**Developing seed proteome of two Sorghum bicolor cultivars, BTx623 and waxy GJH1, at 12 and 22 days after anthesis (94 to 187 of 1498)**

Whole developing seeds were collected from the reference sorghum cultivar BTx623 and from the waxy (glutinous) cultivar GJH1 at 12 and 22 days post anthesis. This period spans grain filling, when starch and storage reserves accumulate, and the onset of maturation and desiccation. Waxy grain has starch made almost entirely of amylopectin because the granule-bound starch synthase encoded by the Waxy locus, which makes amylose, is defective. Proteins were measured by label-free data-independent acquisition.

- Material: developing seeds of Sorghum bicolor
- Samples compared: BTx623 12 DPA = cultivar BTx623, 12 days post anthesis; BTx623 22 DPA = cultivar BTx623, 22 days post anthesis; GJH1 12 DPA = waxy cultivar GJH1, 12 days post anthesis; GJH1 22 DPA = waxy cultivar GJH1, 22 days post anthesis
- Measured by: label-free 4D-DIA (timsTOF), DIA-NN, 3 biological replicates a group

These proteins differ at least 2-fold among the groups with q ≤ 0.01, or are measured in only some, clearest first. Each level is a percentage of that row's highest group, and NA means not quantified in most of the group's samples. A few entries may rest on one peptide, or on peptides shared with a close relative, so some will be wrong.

| Gene | Accession | Protein | BTx623 12 DPA | BTx623 22 DPA | GJH1 12 DPA | GJH1 22 DPA |
| --- | --- | --- | --- | --- | --- | --- |
| SORBI_3003G295600 | C5XK37 | Uncharacterized protein | 7 | 100 | 12 | 94 |
| SORBI_3006G053400 | A0A1Z5RCE5 | Uncharacterized protein | 7 | 100 | 11 | 99 |
| SORBI_3002G151200 | A0A1B6QBG6 | Uncharacterized protein | 10 | 65 | 15 | 100 |
| SORBI_3001G017500 | A0A1B6QGW1 | Uncharacterized protein | 9 | 61 | 18 | 100 |
| SORBI_3003G061500 | C5XP75 | Uncharacterized protein | 3 | 80 | 10 | 100 |
| SORBI_3008G037000 | A0A1Z5R4K7 | Purple acid phosphatase | 25 | 100 | 10 | 29 |
| SORBI_3006G050600 | A0A1Z5RD25 | DUF7733 domain-containing protein | 9 | 57 | 16 | 100 |
| psaB | A1E9S3 | Photosystem I P700 chlorophyll a apoprotein A2 | 100 | 32 | 35 | 10 |
| SORBI_3005G087000 | C5Y7U2 | Chlorophyll a-b binding protein, chloroplastic | 100 | 40 | 48 | 10 |
| SORBI_3004G321000 | C5XTP4 | SHSP domain-containing protein | 9 | 100 | 32 | 76 |
| SORBI_3005G223000 | A0A1B6PU27 | Knottin scorpion toxin-like domain-containing protein | 100 | 49 | NA | 5 |
| SORBI_3010G000500 | C5Z216 | Plastocyanin | 100 | 41 | 35 | 8 |
| SORBI_3001G200700 | A0A1B6QJX5 | Uncharacterized protein | 8 | 100 | 13 | 80 |
| SORBI_3010G175800 | C5Z557 | Glutathione S-transferase | 6 | 30 | 15 | 100 |
| SORBI_3007G136900 | A0A1B6PHP7 | Chlorophyll a-b binding protein, chloroplastic | 100 | 32 | 62 | 9 |
| SORBI_3008G034300 | A0A1B6PBC4 | Uncharacterized protein | 6 | 100 | 36 | 59 |
| SORBI_3001G205800 | A0A1Z5S6M6 | LanC-like protein GCL2 | 11 | 100 | 17 | 44 |
| SORBI_3005G074700 | A0A1B6PQQ4 | Bifunctional inhibitor/plant lipid transfer protein/seed storage helical domain-containing protein | 6 | 10 | 50 | 100 |
| SORBI_3001G125900 | C5WNU9 | Lipoxygenase | 100 | 14 | 35 | 10 |
| SORBI_3003G389400 | C5XFD7 | Patatin | 5 | 47 | 12 | 100 |
| SORBI_3007G137700 | C5YL90 | Uncharacterized protein | 5 | 27 | 5 | 100 |
| SORBI_3009G171400 | A0A1B6P8Y5 | NADP-dependent oxidoreductase domain-containing protein | 6 | 100 | 12 | 87 |
| psaA | Q9T2L6 | Photosystem I P700 chlorophyll a apoprotein A1 | 100 | 34 | 49 | 10 |
| SORBI_3005G050200 | C5Y5I9 | Abscisic stress ripening | 100 | 10 | 65 | 43 |
| SORBI_3007G075301 | A0A1Z5R8H7 | Knottins-like domain-containing protein | 6 | 100 | NA | NA |
| SORBI_3007G140700 | C5YLK6 | NADP-dependent glyceraldehyde-3-phosphate dehydrogenase | 16 | 16 | 100 | 61 |
| SORBI_3001G498900 | A0A1B6QQF7 | Uncharacterized protein | 12 | 84 | 30 | 100 |
| SORBI_3002G138000 | C5X6L4 | Core Histone H2A/H2B/H3 domain-containing protein | 5 | 88 | 16 | 100 |
| SORBI_3001G469300 | C5WUN6 | Cupin type-1 domain-containing protein | 11 | 82 | 17 | 100 |
| PR10 | Q4VQB2 | Pathogenesis-related protein 10b | 8 | 23 | 15 | 100 |
| SORBI_3001G527100 | C5X0W2 | Large ribosomal subunit protein uL11c | 100 | 37 | 47 | 12 |
| SORBI_3007G152800 | A0A1Z5RB58 | Glutamate decarboxylase | 8 | 100 | 11 | 99 |
| SORBI_3006G084100 | C5Y8P6 | TMEM205-like domain-containing protein | 8 | 100 | 7 | 96 |
| SORBI_3002G333700 | C5XAX2 | Pterin-binding domain-containing protein | 100 | 27 | 37 | 8 |
| SORBI_3005G177600 | C5Y5V0 | GH18 domain-containing protein | 6 | 14 | NA | 100 |
| SORBI_3006G154300 | C5YCI1 | Alpha-amylase/subtilisin inhibitor | 10 | 61 | 29 | 100 |
| SORBI_3002G288300 | C5X7M3 | Chlorophyll a-b binding protein, chloroplastic | 100 | 29 | 36 | 8 |
| SORBI_3002G316900 | C5X9Z9 | Aconitate hydratase | 13 | 92 | 21 | 100 |
| SORBI_3009G114000 | A0A1B6P895 | 4-hydroxy-7-methoxy-3-oxo-3,4-dihydro-2H-1,4-benzoxazin-2-yl glucosidebeta-D-glucosidase | 15 | 33 | 14 | 100 |
| SORBI_3001G431200 | C5WQS7 | Galactose oxidase-like Early set domain-containing protein | 6 | 23 | 61 | 100 |
| SORBI_3010G088700 | C5Z6Y0 | Uncharacterized protein | 100 | 88 | NA | 10 |
| SORBI_3002G430500 | C5X6G9 | Phosphoinositide phospholipase C | 14 | 23 | 68 | 100 |
| psaC | A1E9X5 | Photosystem I iron-sulfur center | 100 | 38 | 40 | 10 |
| psbD | A1E9Q9 | Photosystem II D2 protein | 100 | 39 | 51 | 12 |
| SORBI_3003G156000 | C5XJT5 | chitinase | 7 | 100 | NA | 62 |
| psbE | A1E9U1 | Cytochrome b559 subunit alpha | 100 | 36 | 46 | 12 |
| SORBI_3003G270200 | A0A1B6Q5L6 | Dehydrin | 9 | 93 | 15 | 100 |
| SORBI_3006G111100 | C5YA79 | Bet v I/Major latex protein domain-containing protein | 100 | 35 | 32 | 14 |
| psbA | A1E9Q4 | Photosystem II protein D1 | 100 | 50 | 50 | 14 |
| psbC | A1E9R0 | Photosystem II CP43 reaction center protein | 100 | 39 | 54 | 11 |
| SORBI_3003G357800 | A0A1W0W0G3 | SOUL heme-binding protein | 13 | 81 | 23 | 100 |
| SORBI_3006G105900 | A0A1B6PLB3 | Glyceraldehyde-3-phosphate dehydrogenase | 100 | 54 | 41 | 15 |
| SORBI_3004G272100 | A0A194YRX7 | Phosphoribulokinase | 100 | 40 | 42 | 13 |
| SORBI_3004G197000 | A0A1Z5RNG7 | Glycine-rich protein | NA | 12 | NA | 100 |
| SORBI_3004G354600 | A0A1Z5RRI9 | DUF6817 domain-containing protein | 15 | 18 | 22 | 100 |
| SORBI_3008G053200 | C5YSP7 | Fructose-bisphosphate aldolase | 100 | 28 | 61 | 15 |
| SORBI_3002G261600 | A0A1B6QDJ9 | Uncharacterized protein | 18 | 100 | 15 | 86 |
| SORBI_3003G437300 | A0A1W0W1K8 | Sulfotransferase | 9 | 13 | 27 | 100 |
| SORBI_3001G015700 | C5WSZ5 | GDSL esterase/lipase | 100 | 10 | 23 | 10 |
| SORBI_3004G257700 | C5XZT7 | Peptidase A1 domain-containing protein | 100 | 14 | 22 | 22 |
| SORBI_3009G201500 | C5Z1B4 | Chaperone protein ClpB1 | 19 | 85 | 73 | 100 |
| SORBI_3001G048900 | A0A1B6QHC4 | EF-hand domain-containing protein | 12 | 100 | 28 | 94 |
| SORBI_3002G109100 | C5X3N5 | Bifunctional inhibitor/plant lipid transfer protein/seed storage helical domain-containing protein | 100 | 7 | 32 | 14 |
| SORBI_3002G087500 | C5X1Y4 | Ribosome-inactivating protein | 100 | 39 | 22 | 9 |
| SORBI_3003G337400 | C5XN98 | trans-cinnamate 4-monooxygenase | NA | 6 | 100 | 34 |
| SORBI_3002G271800 | C5X649 | HpcH/HpaI aldolase/citrate lyase domain-containing protein | 17 | 23 | 72 | 100 |
| SORBI_3001G046900 | C5WW56 | Photosystem I reaction center subunit II, chloroplastic | 100 | 35 | 40 | 12 |
| SORBI_3004G007500 | A0A1Z5RKJ8 | hydroperoxide dehydratase | 100 | 47 | 40 | 8 |
| SORBI_3001G516000 | C5WZU7 | chitinase | 100 | 10 | 23 | 18 |
| SORBI_3001G090900 | A0A1Z5S506 | SMP domain-containing protein | 14 | 100 | 10 | 69 |
| SORBI_3001G544400 | A0A1B6QR90 | Oleosin | 9 | 74 | 19 | 100 |
| SORBI_3002G351400 | C5XCE2 | Zeamatin-like protein | 14 | 58 | 14 | 100 |
| Rca2 | C5Y1T5 | Ribulose bisphosphate carboxylase/oxygenase activase, chloroplastic | 100 | 33 | 69 | 15 |
| SORBI_3001G388100 | C5X1S0 | Uncharacterized protein | 10 | 71 | 23 | 100 |
| SORBI_3008G031000 | C5YRL3 | Non-specific lipid-transfer protein | 100 | 10 | 34 | 23 |
| SORBI_3006G210500 | A0A1B6PMZ2 | Uncharacterized protein | 13 | 85 | 28 | 100 |
| SORBI_3008G182100 | A0A1B6PEH7 | Embryo surrounding factor 1 brassicaceae domain-containing protein | 100 | 37 | 34 | 11 |
| SORBI_3001G425400 | A0A1B6QP66 | Fructose-1,6-bisphosphatase, chloroplastic | 100 | 35 | 51 | 15 |
| SORBI_3001G206200 | C5WXA8 | NADPH-protochlorophyllide oxidoreductase | 100 | 23 | 43 | 13 |
| SORBI_3003G418200 | C5XH55 | Spermatogenesis-associated protein 20-like TRX domain-containing protein | 18 | 96 | 19 | 100 |
| SORBI_3010G233200 | A0A194YKZ4 | Protein HEAT-STRESS-ASSOCIATED 32 | 16 | 75 | 65 | 100 |
| SORBI_3009G048100 | C5Z0G8 | Fungal lipase-type domain-containing protein | 94 | 11 | 100 | 27 |
| SORBI_3003G130400 | C5XH89 | Uncharacterized protein | 10 | 100 | 23 | 100 |
| SORBI_3001G384100 | C5X1N6 | phosphoglycerate mutase (2,3-diphosphoglycerate-independent) | 14 | 100 | 26 | 82 |
| petA | A1E9T7 | Cytochrome f | 100 | 33 | 49 | 15 |
| SORBI_3007G187100 | A0A1Z5RB56 | Uncharacterized protein | 100 | 62 | 34 | 13 |
| SORBI_3010G059900 | A0A1W0VRP4 | Fe2OG dioxygenase domain-containing protein | 8 | 100 | 16 | 97 |
| SORBI_3007G168100 | A0A1B6PI70 | Uncharacterized protein | 11 | 100 | 42 | 75 |
| SORBI_3004G216600 | C5XXQ2 | Glutaredoxin domain-containing protein | 16 | 79 | 46 | 100 |
| SORBI_3007G029800 | C5YMY0 | Non-specific lipid-transfer protein | 6 | 100 | 6 | 79 |
| SORBI_3010G044600 | C5Z4E2 | Esterase | 18 | 81 | 17 | 100 |
| SORBI_3001G310500 | A0A1Z5S8F8 | Strictosidine synthase conserved region domain-containing protein | 40 | 100 | 17 | 36 |
| SORBI_3010G189300 | A0A194YK35 | Chlorophyll a-b binding protein, chloroplastic | 100 | 38 | 56 | 11 |
| SORBI_3002G383500 | C5X2L3 | Uncharacterized protein | 9 | 98 | 17 | 100 |